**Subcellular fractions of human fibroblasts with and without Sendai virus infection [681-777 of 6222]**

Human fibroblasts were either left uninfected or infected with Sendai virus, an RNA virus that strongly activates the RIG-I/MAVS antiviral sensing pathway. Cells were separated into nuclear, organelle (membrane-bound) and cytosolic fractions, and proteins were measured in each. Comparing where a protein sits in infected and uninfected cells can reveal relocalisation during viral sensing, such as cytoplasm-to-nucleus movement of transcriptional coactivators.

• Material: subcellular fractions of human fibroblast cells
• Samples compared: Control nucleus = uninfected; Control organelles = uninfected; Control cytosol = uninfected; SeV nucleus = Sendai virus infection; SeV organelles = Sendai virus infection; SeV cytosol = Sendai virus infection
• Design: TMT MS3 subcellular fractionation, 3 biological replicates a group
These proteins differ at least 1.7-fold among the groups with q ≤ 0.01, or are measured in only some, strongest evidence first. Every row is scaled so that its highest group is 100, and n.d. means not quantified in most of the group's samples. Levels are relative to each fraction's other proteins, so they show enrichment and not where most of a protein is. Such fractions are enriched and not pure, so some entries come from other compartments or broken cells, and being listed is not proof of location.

gene	matched_species	Control nucleus	Control organelles	Control cytosol	SeV nucleus	SeV organelles	SeV cytosol
NOMO2	Homo sapiens	92	91	17	100	99	16
ZFAND3	Homo sapiens	24	10	97	26	9	100
HERC4	Homo sapiens	15	20	100	15	24	93
SRI	Homo sapiens	10	13	98	10	13	100
TIMM23	Homo sapiens	60	100	11	55	88	11
OGFR	Homo sapiens	26	14	82	28	15	100
TPM1	Homo sapiens	36	14	100	37	19	97
DEK	Homo sapiens	100	13	14	94	12	12
LARS1	Homo sapiens	13	26	100	14	24	98
RABGGTB	Homo sapiens	8	7	100	7	7	90
L	Sendai virus	4	6	10	13	100	45
UTP18	Homo sapiens	100	23	15	98	17	13
TIMM44	Homo sapiens	73	100	17	67	85	15
HNRNPA3	Homo sapiens	95	23	16	100	17	14
TMX3	Homo sapiens	72	100	19	71	92	15
ARFGEF1	Homo sapiens	16	31	99	16	32	100
ACTN4	Homo sapiens	25	17	99	24	19	100
VCL	Homo sapiens	16	22	93	16	25	100
RAD23A	Homo sapiens	13	9	100	11	11	88
BAG3	Homo sapiens	13	13	100	15	17	95
PPP4R1	Homo sapiens	9	15	90	10	15	100
HNRNPD	Homo sapiens	100	22	16	93	18	13
PSPH	Homo sapiens	12	14	98	14	14	100
NDUFS6	Homo sapiens	77	86	11	60	100	10
PRKAR1A	Homo sapiens	15	22	100	13	23	99
EEF2	Homo sapiens	17	29	91	16	29	100
ANKMY2	Homo sapiens	15	25	100	15	24	92
TRMT13	Homo sapiens	24	11	90	20	11	100
CBX5	Homo sapiens	90	14	25	100	14	25
DDX17	Homo sapiens	98	23	17	100	19	15
ATG7	Homo sapiens	12	23	94	14	22	100
MAPK14	Homo sapiens	10	13	90	9	14	100
UGP2	Homo sapiens	16	24	95	17	24	100
PPP2R2D	Homo sapiens	11	13	82	14	14	100
THOC2	Homo sapiens	90	24	19	100	19	15
NAA10	Homo sapiens	14	21	93	14	21	100
BLVRA	Homo sapiens	10	13	100	10	15	94
ERCC6L	Homo sapiens	15	22	97	14	23	100
ADNP	Homo sapiens	100	19	16	98	19	13
FNDC3A	Homo sapiens	73	83	15	84	100	15
AHSA1	Homo sapiens	15	29	97	14	34	100
LPXN	Homo sapiens	14	21	100	14	19	100
DDX27	Homo sapiens	100	22	16	95	19	14
EMD	Homo sapiens	100	40	15	92	34	14
CAPZA2	Homo sapiens	18	22	100	18	26	95
LZTFL1	Homo sapiens	11	19	100	11	18	94
CBX3	Homo sapiens	100	14	89	91	13	100
IARS1	Homo sapiens	14	27	100	15	25	99
NUDCD1	Homo sapiens	14	14	89	11	13	100
RNH1	Homo sapiens	15	17	100	16	19	96
ARL8B	Homo sapiens	28	99	15	27	100	15
TRA2B	Homo sapiens	100	21	15	92	16	14
GINS3	Homo sapiens	21	11	98	18	13	100
MPV17	Homo sapiens	78	88	5	66	100	6
HNRNPUL1	Homo sapiens	91	13	31	100	14	28
SAMM50	Homo sapiens	60	100	14	55	95	15
PSMA6	Homo sapiens	27	16	100	29	16	90
SYNC	Homo sapiens	16	19	98	16	19	100
PFKM	Homo sapiens	13	25	99	14	21	100
CENPQ	Homo sapiens	100	21	10	95	16	10
NDRG3	Homo sapiens	14	29	100	15	29	96
C5orf24	Homo sapiens	100	23	15	96	19	11
PHKB	Homo sapiens	14	22	100	12	24	91
TBCE	Homo sapiens	15	24	91	14	26	100
PAAF1	Homo sapiens	12	14	100	13	15	98
ZMPSTE24	Homo sapiens	80	100	15	79	93	15
ATP2A2	Homo sapiens	70	100	20	66	91	19
ECD	Homo sapiens	16	25	100	16	27	96
ADPRS	Homo sapiens	14	13	98	15	14	100
ACIN1	Homo sapiens	100	19	18	95	14	13
OPA1	Homo sapiens	74	100	17	65	89	16
FBL	Homo sapiens	100	20	15	98	18	13
YWHAG	Homo sapiens	14	16	89	15	20	100
NUBP2	Homo sapiens	14	21	100	14	23	98
S100A4	Homo sapiens	11	11	100	12	13	81
ITPRIP	Homo sapiens	82	41	9	100	37	9
WDR62	Homo sapiens	13	23	100	13	23	98
HERC5	Homo sapiens	12	11	20	42	100	58
UBE2Q1	Homo sapiens	13	23	95	13	27	100
H2BC18	Homo sapiens	89	19	13	100	14	13
IFI44	Homo sapiens	6	8	11	24	53	100
MCM4	Homo sapiens	100	18	80	97	17	90
USO1	Homo sapiens	17	35	94	18	37	100
RBM42	Homo sapiens	100	29	16	100	27	12
NOP56	Homo sapiens	91	14	14	100	14	13
ADAT3	Homo sapiens	14	11	97	13	10	100
PPID	Homo sapiens	21	18	100	21	19	100
GMFB	Homo sapiens	12	21	100	13	21	86
RILPL1	Homo sapiens	16	24	92	17	28	100
UBE2V2	Homo sapiens	13	19	86	12	17	100
ERRFI1	Homo sapiens	8	11	100	8	12	87
VRK1	Homo sapiens	100	23	12	98	21	11
ZNF292	Homo sapiens	100	15	10	86	13	7
IKBIP	Homo sapiens	80	100	16	78	98	16
OSBPL9	Homo sapiens	17	26	95	16	23	100
AIMP1	Homo sapiens	14	22	100	15	21	100
VTA1	Homo sapiens	17	27	95	14	25	100